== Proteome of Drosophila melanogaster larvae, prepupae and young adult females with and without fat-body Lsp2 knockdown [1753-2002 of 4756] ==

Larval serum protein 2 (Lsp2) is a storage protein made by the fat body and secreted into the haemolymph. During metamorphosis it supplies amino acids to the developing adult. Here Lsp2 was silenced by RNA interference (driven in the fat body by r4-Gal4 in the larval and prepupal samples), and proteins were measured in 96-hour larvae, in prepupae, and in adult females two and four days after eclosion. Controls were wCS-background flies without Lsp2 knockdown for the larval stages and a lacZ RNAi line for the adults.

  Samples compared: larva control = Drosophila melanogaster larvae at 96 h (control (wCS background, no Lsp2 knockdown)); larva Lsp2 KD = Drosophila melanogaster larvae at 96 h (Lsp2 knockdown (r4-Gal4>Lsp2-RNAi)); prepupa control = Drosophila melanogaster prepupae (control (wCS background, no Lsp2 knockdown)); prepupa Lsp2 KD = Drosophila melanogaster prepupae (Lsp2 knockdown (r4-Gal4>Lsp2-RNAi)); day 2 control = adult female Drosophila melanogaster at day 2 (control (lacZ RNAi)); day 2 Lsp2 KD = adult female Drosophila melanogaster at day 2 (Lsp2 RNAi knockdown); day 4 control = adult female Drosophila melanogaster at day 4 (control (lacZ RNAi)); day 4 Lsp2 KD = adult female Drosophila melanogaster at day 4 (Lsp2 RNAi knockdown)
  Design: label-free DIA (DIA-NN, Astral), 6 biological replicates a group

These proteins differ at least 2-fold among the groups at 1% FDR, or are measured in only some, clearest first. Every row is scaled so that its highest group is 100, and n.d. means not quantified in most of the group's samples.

Gene name,Accession,Name,larva control,larva Lsp2 KD,prepupa control,prepupa Lsp2 KD,day 2 control,day 2 Lsp2 KD,day 4 control,day 4 Lsp2 KD
Taz,Q9V6G5,Tafazzin,n.d.,n.d.,26,20,90,100,81,85
Dmel\CG9512,Q9VY05,GH11762p,88,100,52,55,32,38,51,52
bt,D1YSG0,"Bent, isoform F",93,80,100,86,39,45,36,39
ens,A8JNK1,"Ensconsin, isoform F",100,94,63,72,37,37,35,36
RpS29,Q9VH69,Small ribosomal subunit protein uS14,41,45,33,26,100,88,83,77
Gli,Q7KT70,FI18641p1,26,14,46,47,100,96,94,100
Idgf5,Q8T0R7,Chitinase-like protein Idgf5,42,21,82,100,34,25,26,19
Rad23,Q9V3W9,UV excision repair protein RAD23,100,83,93,84,29,30,34,34
pain,Q9W0Y6,Transient receptor potential cation channel protein painless,31,31,39,35,89,100,79,88
indra,Q8IRH5,Zinc finger protein indra,100,100,51,51,34,31,32,30
RpL23,P48159,Large ribosomal subunit protein uL14,77,87,38,27,100,93,81,85
Aos1,Q7KSM5,SUMO-activating enzyme subunit 1,35,37,65,68,87,78,96,100
slgA,Q04499,"Proline dehydrogenase 1, mitochondrial",60,61,38,36,94,100,91,97
Dmel\CG4036,Q9VL81,"Uncharacterized protein, isoform A",100,74,72,85,24,22,33,26
Hsp60C,Q9VMN5,"60 kDa heat shock protein homolog 2, mitochondrial",n.d.,n.d.,100,n.d.,n.d.,n.d.,3,n.d.
DCTN5-p25,Q9VJQ6,Dynactin subunit 5,n.d.,n.d.,29,17,100,86,89,91
eIF3e,O77410,Eukaryotic translation initiation factor 3 subunit E,62,53,97,100,30,34,40,37
ics,Q9V428,"Icarus, isoform A",95,100,43,49,33,35,31,38
Liprin-alpha,M9PCD4,"Liprin-alpha, isoform E",39,42,37,36,100,93,90,91
Lsd-1,Q9VCI3,Lipid storage droplets surface-binding protein 1,41,30,87,60,100,100,92,84
RpL7A,P46223,Large ribosomal subunit protein eL8,36,32,100,86,77,89,82,75
Nans,Q9VG74,N-acetylneuraminate-9-phosphate synthase,n.d.,n.d.,21,17,61,67,91,100
Dhdds,Q9W3M6,Alkyl transferase,70,82,100,93,37,39,32,32
SP1173,Q0E8H7,FI19426p1,24,14,14,15,100,92,84,94
Abcd3,M9PF96,"Peroxisomal membrane protein 70 kDa, isoform C",75,92,99,100,32,42,35,35
Pfdn6,Q9VW56,Probable prefoldin subunit 6,37,46,28,24,83,79,100,98
Pde6,Q9VFI9,"cGMP-specific 3',5'-cyclic phosphodiesterase",n.d.,n.d.,9,9,100,98,88,88
Fam114A,Q9VF39,FI01459p,75,59,82,100,36,38,33,32
sals,Q58CJ5,GH01093p,74,55,100,88,43,41,35,36
NdufAF3,Q9W1H9,NADH dehydrogenase [ubiquinone] 1 alpha subcomplex assembly factor 3,n.d.,n.d.,71,100,19,31,20,22
Dmel\CG18563,Q9VJD6,LP21446p,n.d.,n.d.,100,51,11,n.d.,6,n.d.
Tsp3A,Q9W4X6,Tetraspanin,100,n.d.,54,88,16,16,21,14
mRpL47,Q8T3V6,Large ribosomal subunit protein uL29m,91,100,63,56,36,36,43,39
RpL24,Q9VJY6,Large ribosomal subunit protein eL24,85,100,29,25,50,53,45,45
und,Q9VL89,Methionine aminopeptidase 2,85,100,45,40,36,35,39,41
Rheb,Q9VND8,GTP-binding protein Rheb homolog,36,33,35,34,93,100,64,67
Dmel\CG5290,Q9VVM8,FI02004p,82,100,91,85,46,46,36,35
CT24026,Q7K127,Alpha-galactosidase,44,36,58,52,92,97,100,96
rngo,Q9VXF9,AT13091p,60,47,100,87,39,33,34,35
Dmel\CG15814,Q9VX13,FI05221p,100,89,18,21,26,27,22,22
sxe2,Q9VEY9,GH15759p,n.d.,n.d.,19,n.d.,99,100,86,88
Atg10,Q4V6A8,Ubiquitin-like-conjugating enzyme ATG10,100,80,61,72,15,21,22,19
Pis,Q8SX37,CDP-diacylglycerol--inositol 3-phosphatidyltransferase,23,n.d.,34,23,92,96,100,93
Dmel\CG4115,Q9VGA3,LD12305p,75,100,29,24,55,45,52,54
ecd,Q9W032,Protein ecdysoneless,93,100,75,64,32,33,34,37
Dmel\CG13833,Q9VCS2,Short-chain dehydrogenase/reductase 3,n.d.,n.d.,6,7,77,78,94,100
Rap2l,O96692,small monomeric GTPase,26,29,37,42,96,100,88,91
dj-1beta,Q9VA37,Protein dj-1beta,44,51,40,33,100,83,73,71
Inos,O97477,Inositol-3-phosphate synthase,51,42,65,100,35,38,48,54
Dmel\CG9394,Q9W2L6,RH02475p,26,47,n.d.,n.d.,92,96,90,100
PheRS-m,O16129,"Probable phenylalanine--tRNA ligase, mitochondrial",76,100,57,71,30,29,41,40
Dtg,Q9VG45,Dpp target protein,n.d.,n.d.,100,84,12,15,n.d.,n.d.
Vps25,Q7JXV9,Vacuolar protein-sorting-associated protein 25,100,96,82,83,23,33,29,22
RpS16,Q9W237,Small ribosomal subunit protein uS9,86,49,100,98,34,37,35,33
CT27394,Q9W306,GEO08256p1,31,49,51,100,36,35,31,26
Jon25Bi,Q9VMX7,Jonah 25Bi,100,51,12,19,n.d.,6,n.d.,15
Ndf,Q8T079,Cytokine-like nuclear factor N-PAC,50,51,37,36,100,98,95,94
Sk2,Q9VZW0,sphingosine kinase,33,24,96,84,97,100,97,91
sm,A0A0B4K8A1,"Smooth, isoform U",28,36,53,24,94,95,93,100
Dmel\CG10184,Q9VCK6,LD34157p,77,81,100,87,32,32,50,36
Nubp1,Q9VJI9,Cytosolic Fe-S cluster assembly factor Nubp1 homolog,100,82,29,27,50,48,43,41
sky,Q9VIH7,GTPase-activating protein skywalker,37,34,38,36,100,92,81,86
CG15197,Q9VZ05,LP13185p,n.d.,n.d.,100,84,28,31,21,23
Cndp2,Q8MT58,"Carnosine dipeptidase 2, isoform A",95,93,92,100,37,38,38,37
Kap-alpha1,O76521,Importin subunit alpha,92,100,38,47,43,40,29,30
Chi,O18353,CHIP,n.d.,n.d.,23,21,100,91,78,86
strat,Q9VLP3,Guanine nucleotide exchange factor MSS4 homolog,33,30,40,32,100,99,87,79
didum,A1Z6Z9,"Dilute class unconventional myosin, isoform A",57,53,39,37,99,100,92,97
mAcon1,Q9VIE8,"Aconitate hydratase, mitochondrial",46,50,40,37,99,100,94,98
Gs1,P20477,"Glutamine synthetase 1, mitochondrial",67,100,54,31,90,83,95,100
Dmel\CG9344,Q9W2P5,U6 snRNA-associated Sm-like protein LSm6,32,30,46,50,93,100,89,90
clt,Q9W2F4,Cricklet,69,68,55,100,36,33,41,39
eIF2A,Q9VNX8,Eukaryotic translation initiation factor 2A,100,68,34,31,34,34,44,41
Mmp2,Q8MPP3,Matrix metalloproteinase-2,n.d.,n.d.,100,89,8,22,27,15
Sec23,A0A0B4K5Z8,Protein transport protein SEC23,77,76,89,100,32,33,34,34
HmgZ,Q06943,High mobility group protein Z,78,100,31,30,27,24,41,46
eIF3l,Q9VTU4,Eukaryotic translation initiation factor 3 subunit L,44,36,100,87,68,77,82,75
Dmel\CG2124,Q9W2T3,CG2124,33,35,41,39,100,99,88,81
sphe,Q9VXC8,trypsin,44,100,9,11,n.d.,n.d.,n.d.,n.d.
Rrp7,Q9VMJ1,LD29822p,99,100,27,31,35,38,25,30
Dmel\CG2082,Q9VNH7,"Uncharacterized protein, isoform A",n.d.,15,n.d.,n.d.,67,62,89,100
Vang,A1Z7N9,Vang-like protein,n.d.,n.d.,64,100,10,11,13,9
HnRNP-K,E1JGN7,"Heterogeneous nuclear ribonucleoprotein K, isoform C",39,37,48,49,93,82,96,100
zyd,Q7PLW1,"Zydeco, isoform F",n.d.,n.d.,n.d.,21,88,87,100,95
Sgs3,P02840,Salivary glue protein Sgs-3,50,n.d.,26,35,20,4,100,55
Gycbeta100B,Q9VA09,Guanylate cyclase soluble subunit beta-1,n.d.,n.d.,10,n.d.,100,93,92,96
Pep,P41073,Zinc finger protein on ecdysone puffs,42,36,61,55,100,93,85,94
HDAC6,M9PJN5,"Histone deacetylase 6, isoform G",52,46,35,45,73,69,100,86
CG6550,Q7K4W1,Threonylcarbamoyladenosine tRNA methylthiotransferase,94,100,40,41,31,31,34,32
Fkbp12,P48375,Peptidyl-prolyl cis-trans isomerase Fkbp12,35,38,46,38,91,91,100,93
NdufA3,Q9W380,NADH dehydrogenase [ubiquinone] 1 alpha subcomplex subunit 3,n.d.,n.d.,9,n.d.,100,86,78,74
Obp28a,P54195,General odorant-binding protein 28a,n.d.,n.d.,14,22,78,77,95,100
Ttd14,Q7K556,TRPL translocation defect protein 14,63,72,32,21,69,72,95,100
Dmel\CG12093,Q9VZX8,AT02196p,41,35,81,100,31,37,32,30
Idgf4,Q9W303,Chitinase-like protein Idgf4,56,49,100,87,47,49,37,37
Ect3,Q9VGE7,Beta-galactosidase,33,33,55,54,68,79,100,96
Ctl1,Q9VZE7,Choline transporter-like 1,n.d.,n.d.,23,24,89,86,82,100
Dmel\CG15877,Q9W019,IP09724p,n.d.,n.d.,85,100,29,36,21,21
Chd64,Q9VZI1,Transgelin,35,37,60,57,100,87,83,84
clu,A1ZAB5,Protein clueless,78,100,54,59,38,37,43,40
ArgRS,Q9VXN4,"Probable arginine--tRNA ligase, cytoplasmic",100,92,81,84,41,45,41,37
Hao,A1Z8D3,FMN hydroxy acid dehydrogenase domain-containing protein,n.d.,24,76,100,32,44,46,34
ATPsynB,Q94516,"ATP synthase subunit b, mitochondrial",42,25,100,89,77,80,86,87
dlg1,P31007,Disks large 1 tumor suppressor protein,42,41,44,37,95,93,94,100
ena,Q8T4F7,Protein enabled,40,33,100,90,31,29,28,29
Dmel\CG32278,Q9VZU0,GH26392p,n.d.,n.d.,18,15,100,80,91,93
Dmel\CG14820,Q9VRZ3,Zinc carboxypeptidase A 1,29,100,7,12,n.d.,n.d.,n.d.,n.d.
CG33291,M9PFY3,"Uncharacterized protein, isoform C",18,n.d.,80,100,n.d.,n.d.,n.d.,n.d.
apolpp,Q9V496,Apolipophorins,41,37,96,100,44,42,51,37
Dmel\CG2641,Q9VI00,FI24305p1,25,26,100,64,30,32,37,33
Gprk2,P32866,G protein-coupled receptor kinase 2,35,27,39,34,93,84,100,98
Dmel\CG7084,Q9VD40,RH23644p,n.d.,n.d.,18,23,66,64,100,92
Dmel\CG6983,Q9VSK4,Adipose-secreted signaling protein,32,34,60,63,98,100,90,98
ERp60,Q3YMU0,Protein disulfide-isomerase,100,96,92,80,38,40,39,39
ced-6,Q7JUY7,PTB domain-containing adapter protein ced-6,38,33,98,100,51,53,52,50
wrd,A0A0B4KHB9,Serine/threonine protein phosphatase 2A regulatory subunit,37,36,76,73,88,90,100,100
Dmel\CG8613,Q5BIA9,RE10908p,46,37,45,51,65,71,100,99
CG11134,Q9VY93,Probable methylthioribulose-1-phosphate dehydratase,98,100,83,83,51,47,36,34
Dmel\CG11110,Q4QQ12,Mitochondrial inner membrane protease subunit 2,36,33,67,100,21,25,43,43
CG5645,Q9VTU0,Protein KRI1 homolog,100,n.d.,69,42,19,20,19,15
SP170,Q9VT23,Peptidase S1 domain-containing protein,n.d.,n.d.,4,n.d.,28,100,39,27
mEFTu2,Q7K3V6,"Elongation factor Tu, mitochondrial",40,42,38,45,95,77,100,97
POLDIP2,Q9VNC0,GH11824p,52,52,33,42,63,57,89,100
PPO1,Q7K2W6,tyrosinase,45,32,100,100,32,34,55,41
SdhB,P21914,"Succinate dehydrogenase [ubiquinone] iron-sulfur subunit, mitochondrial",32,40,70,59,100,100,91,92
Pp4-19C,O76932,Serine/threonine-protein phosphatase 4 catalytic subunit,66,68,94,100,32,34,42,47
FipoQ,Q9VAK7,"F-box involved in polyQ pathogenesis, isoform A",30,25,52,50,100,89,83,89
Oatp74D,Q9VVH9,Solute carrier organic anion transporter family member 74D,58,39,100,69,25,29,33,31
Vps37B,Q9VN88,LD45836p,83,46,89,100,29,32,32,36
HDAC4,M9PHQ2,Histone deacetylase,30,32,42,42,100,88,89,100
LManII,Q9VKV1,Alpha-mannosidase,44,37,85,74,85,90,100,94
Dmel\CG14787,Q9W591,EG:BACN32G11.4 protein,89,60,100,50,18,16,26,19
Dmel\CG5355,Q9VKW5,Prolyl endopeptidase,100,98,63,66,38,39,40,39
CG9288,B7Z0J4,COX assembly mitochondrial protein,n.d.,n.d.,20,16,90,86,100,91
Npc2e,Q9VH33,Niemann-Pick type C-2e,56,100,12,8,n.d.,n.d.,n.d.,n.d.
Dmel\CG5913,Q9VBK9,Protein FAM98B,100,90,66,58,50,48,35,35
VhaAC45,Q7JR49,V-type proton ATPase subunit S1,83,83,100,100,50,56,32,35
Tppl,Q9VM18,Trehalose 6-phosphate phosphatase,40,39,100,78,38,37,34,36
CG3376-RA,D6W4U0,Sphingomyelin phosphodiesterase,32,n.d.,81,100,30,27,39,37
Dmel\CG34228,Q6IGN6,HDC05827,36,25,34,37,78,71,100,92
cg9143,Q6NQY9,RNA helicase,69,100,59,56,29,27,33,31
Alp1,M9PD70,alkaline phosphatase,37,25,100,79,n.d.,n.d.,n.d.,n.d.
Dmel\CG7739,Q9VUQ7,RE36966p,37,39,56,81,94,100,80,81
Dmel\CG13252,Q9VPC4,VWFC domain-containing protein,52,73,100,76,31,34,26,33
GstE11,Q7JVZ8,"Glutathione S transferase E11, isoform A",28,35,68,100,38,35,42,44
P32,Q7JXC4,CG6459 protein,25,33,63,73,87,97,100,97
Tnpo-SR,Q9VQG0,Transportin-3,99,96,89,100,40,43,34,36
RpL37-1,Q9VXX8,Large ribosomal subunit protein eL37A,79,38,22,26,92,100,75,73
Dmel\CG12499,Q9VD07,Nucleolar pre-ribosomal-associated protein 1,99,100,72,72,40,38,36,33
CT33918,A0A0B4K6C8,"Uncharacterized protein, isoform G",n.d.,n.d.,18,n.d.,100,91,93,96
roq,Q9VV48,RING-type E3 ubiquitin transferase,72,43,100,99,30,28,32,33
Cpr47Ec,A1Z8H4,Cuticular protein 47Ec,100,60,36,34,n.d.,n.d.,n.d.,n.d.
stac,Q9VBY8,Protein unc-13 homolog 4B,81,89,91,100,40,42,39,38
Cyp9f3,A0A2U8U1P3,Cytochrome P450 9f3,n.d.,14,75,100,98,64,53,40
Dmel\CG6283,Q9VB90,RE56633p,100,n.d.,13,12,n.d.,n.d.,n.d.,n.d.
sqh,P40423,Myosin regulatory light chain sqh,24,28,100,98,71,75,62,63
Dmel\CG11095,Q9VY79,LP09908p,84,100,26,29,60,64,58,62
Dmel\CG15210,Q9VZ67,Uncharacterized protein,29,14,61,56,73,77,100,97
peb,Q9W4J1,"Pebbled, isoform A",69,100,19,18,37,34,35,38
eIF3k,Q9W2D9,Eukaryotic translation initiation factor 3 subunit K,77,68,100,100,31,30,33,31
dpy,M9PB30,"Dumpy, isoform Q",78,69,31,22,70,100,62,69
Dmel\CG1674,H9XVM9,"Uncharacterized protein, isoform L",44,38,100,73,47,43,46,45
Creld,Q9VPJ0,RE58433p,96,100,42,41,33,33,29,33
CG11007,Q7JW12,Thioredoxin-related transmembrane protein 2 homolog,n.d.,n.d.,39,31,100,86,98,100
EP(3)3622,Q9VU13,LD45603p,64,74,34,37,99,90,99,100
cora,Q9V8R9,Protein 4.1 homolog,39,44,49,45,86,86,96,100
Lam,P08928,Lamin Dm0,39,45,60,57,89,81,98,100
Poc1,Q9VU65,POC1 centriolar protein homolog,n.d.,n.d.,100,74,27,22,n.d.,11
mRpS26,Q9VVN2,Small ribosomal subunit protein mS26,n.d.,n.d.,26,32,88,75,100,87
Apoltp,Q7KTG2,Apolipoprotein lipid transfer particle,100,91,83,91,62,58,43,38
bel,Q9VHP0,ATP-dependent RNA helicase bel,66,57,100,91,36,38,55,54
Sk1,Q9VYY8,sphingosine kinase,90,100,60,48,32,32,48,50
CG4827-RA,C0PDF1,MIP06385p,89,63,100,70,n.d.,14,15,14
Dmel\CG6583,Q9VKA1,FI02817p,34,23,19,19,92,89,100,85
Dmel\CG14830,Q9VS39,FI19525p1,34,n.d.,25,23,96,91,90,100
Rpt6,O18413,26S proteasome regulatory subunit 8,100,93,90,88,39,43,49,50
Nepl14,Q9VCU2,GH14155p,25,28,53,100,36,39,41,52
PlexA,Q9V491,"Plexin A, isoform A",40,39,47,49,97,93,95,100
ATPsynD,Q24251,"ATP synthase subunit d, mitochondrial",41,56,37,36,92,92,99,100
Fs(2)Ket,O18388,Importin subunit beta,63,56,100,86,41,45,36,39
CT41336,Q9VHV2,"Uncharacterized protein, isoform C",38,n.d.,95,100,24,33,18,22
Dmel\CG8192,A1ZA23,FI18007p1,22,26,n.d.,n.d.,100,81,71,91
CG8810,A1Z933,GEO02273p1,n.d.,n.d.,30,28,100,97,87,92
BG:DS01759.2,Q9V3Y7,"Uncharacterized protein, isoform A",26,45,42,100,33,31,41,30
Dmel\CG10343,Q9VJ60,GM16226p,100,86,61,78,31,25,38,36
chm,Q9VM15,histone acetyltransferase,n.d.,100,21,55,12,16,11,16
Dmel\CG42371,B7YZZ0,GH19557p,81,100,39,29,31,35,53,49
Mical,Q86BA1,[F-actin]-monooxygenase Mical,38,40,91,100,57,57,54,56
CG1354,Q8SWU7,Obg-like ATPase 1,58,56,100,88,40,43,41,39
ptch,A1Z830,28S rRNA (uridine-N(3))-methyltransferase,99,100,43,40,37,38,29,30
et,M9NE35,"Eye transformer, isoform C",100,87,75,68,19,26,10,11
Cpsf5,Q0E8G6,Cleavage and polyadenylation specificity factor subunit 5,51,58,32,30,100,83,80,88
Acox57D-p,Q9W2G9,Acyl-coenzyme A oxidase,34,n.d.,100,91,29,34,31,36
ND-13B,Q9VTB4,NADH dehydrogenase (Ubiquinone) 13 kDa B subunit,75,66,37,29,97,100,93,91
Cp15,P07185,Chorion protein S15,n.d.,n.d.,n.d.,n.d.,100,79,34,13
Arlr,Q9VZ49,Endoribonuclease Arlr,68,32,100,99,93,75,80,72
Dmel\CG33120,Q9VJ41,GH11223p,n.d.,n.d.,61,100,28,27,23,15
Ugt302C1,Q9VGT3,GM04645p,70,100,27,36,45,52,58,64
A0A0B4KFR5,A0A0B4KFR5,"Kinesin heavy chain 73, isoform E",65,60,83,100,41,40,37,37
Dmel\CG4957,Q9VL11,Transcriptional regulatory protein,100,84,43,45,30,29,52,43
Vta1,Q9W0B3,Vacuolar protein sorting-associated protein VTA1 homolog,25,n.d.,35,36,79,90,92,100
elm,Q9VNF9,"Ethanol sensitive with low memory, isoform A",100,85,32,31,55,53,51,46
Dmel\CG10031,Q9VQU0,BPTI/Kunitz inhibitor domain-containing protein,80,100,37,16,80,62,78,68
Zip102B,Q9V4C6,"Zinc/iron regulated transporter-related protein 102B, isoform E",54,80,100,99,26,30,36,30
MESR6,M9PI97,"Misexpression suppressor of ras 6, isoform B",28,n.d.,100,91,51,53,31,31
Dmel\CG14210,Q9VWF8,Coiled-coil domain-containing protein 86,100,84,37,51,31,32,21,19
Dmel\CG7227,Q9VLU7,GH07959p,n.d.,n.d.,100,30,35,34,17,13
AGO2,Q9VUQ5,Protein argonaute-2,56,58,63,100,39,75,48,44
CG15512,Q9VAE7,"Uncharacterized protein, isoform A",n.d.,n.d.,19,22,100,91,73,81
Ugt49B1,Q9W2J4,UDP-glucuronosyltransferase,100,91,38,37,32,45,41,39
Regnase-1,Q8T0D9,LD08718p,n.d.,n.d.,100,98,29,26,24,25
DENR,Q9VX98,Density-regulated protein homolog,98,74,100,99,35,30,37,40
Dmel\CG10562,Q961Q8,GH10454p,50,100,31,49,71,80,57,62
Dif,E1JHK2,"Dorsal-related immunity factor, isoform C",44,47,42,34,93,100,91,99
Obp83ef,Q9VNL2,IP02370p,n.d.,n.d.,100,69,18,19,20,19
eIF2Balpha,Q9VAD4,Translation initiation factor eIF2B subunit alpha,100,95,43,46,36,34,38,35
Dmel\CG14795,O76888,Uncharacterized protein,100,58,13,13,n.d.,n.d.,n.d.,n.d.
Dmel\CG7966,Q9VFZ4,Methanethiol oxidase,100,82,87,58,35,40,46,35
Flad1,Q8IR76,FAD synthase,n.d.,n.d.,20,27,100,88,60,62
NAT1,A1Z968,Eukaryotic translation initiation factor 4 gamma 2,54,52,83,100,40,40,43,42
shep,Q8MSV2,Protein alan shepard,38,32,32,39,92,79,100,95
qkr58E-2,Q9W254,"Quaking related 58E-2, isoform A",n.d.,n.d.,40,31,93,100,94,97
Dmel\CG9452,Q9VW01,IP12781p,n.d.,n.d.,100,80,33,29,21,27
fs(2)ltoPP43,Q86BK4,"Female sterile (2) ltoPP43, isoform B",100,n.d.,97,67,39,30,24,26
Prps,M9PF46,Ribose-phosphate pyrophosphokinase 2,35,41,52,48,57,65,100,88
Cep97,Q9VQV7,Dynein axonemal assembly factor 1 homolog,n.d.,n.d.,26,29,100,91,89,87
Dmel\CG8043,Q9VHN4,GH14121p,36,36,42,43,71,73,100,98
wds,Q9V3J8,Protein will die slowly,n.d.,n.d.,41,36,100,100,95,100
CAH7,Q9VH26,Carbonic anhydrase,40,42,40,33,98,100,55,53
ACSL1,E2QCY2,Long-chain-fatty-acid--CoA ligase,n.d.,26,52,55,84,93,100,95
GstT3,E1JJS1,"Glutathione S transferase T3, isoform B",100,84,49,97,35,40,28,28
obst-A,Q9VR79,LD43683p,91,100,50,33,56,52,33,42
Gnpda,Q9VMP9,Glucosamine-6-phosphate deaminase,32,31,100,73,30,38,38,34
mRpS5,Q8SYP9,Small ribosomal subunit protein uS5m,86,100,32,39,50,46,65,62
emb,Q9TVM2,Exportin-1,76,64,100,97,38,43,38,40
Rpt2,P48601,26S proteasome regulatory subunit 4,84,64,84,100,35,34,41,39
AANATL2,Q9VMG0,Arylalkylamine N-acetyltransferase-like 2,33,n.d.,71,42,100,70,92,68
Tmem208,A1ZA77,Transmembrane protein 208,80,100,42,50,23,22,25,25
pix,Q9VSS1,Protein Pixie,81,89,100,84,40,46,41,40
CG42286,Q9VHR2,"Uncharacterized protein, isoform E",n.d.,n.d.,17,n.d.,100,91,80,83
uncNacbeta,Q9VPR2,Transcription factor BTF3,100,45,36,26,25,22,28,30
Hsc70-5,P29845,Heat shock 70 kDa protein cognate 5,76,100,57,69,40,41,41,40
Ar4,Q7JVH6,LD24696p,35,37,76,100,66,76,83,76
14-3-3zeta,P29310,14-3-3 protein zeta,34,34,48,51,88,85,88,100
Pfas,P35421,Phosphoribosylformylglycinamidine synthase,48,40,75,47,78,89,100,98
Dmel\CG14855,Q9VFG2,Major facilitator superfamily (MFS) profile domain-containing protein,38,92,100,91,21,21,22,22
Dmel\CG6231,Q9VDV5,FI18650p1,100,60,66,61,26,24,30,30
glob1,Q9VF15,GEO09476p1,59,54,84,100,47,29,76,48
dia,P48608,Protein diaphanous,82,74,100,90,33,46,38,43
Dmel\CG43060,A0A0B4K6X1,"Uncharacterized protein, isoform A",n.d.,n.d.,100,40,n.d.,n.d.,10,n.d.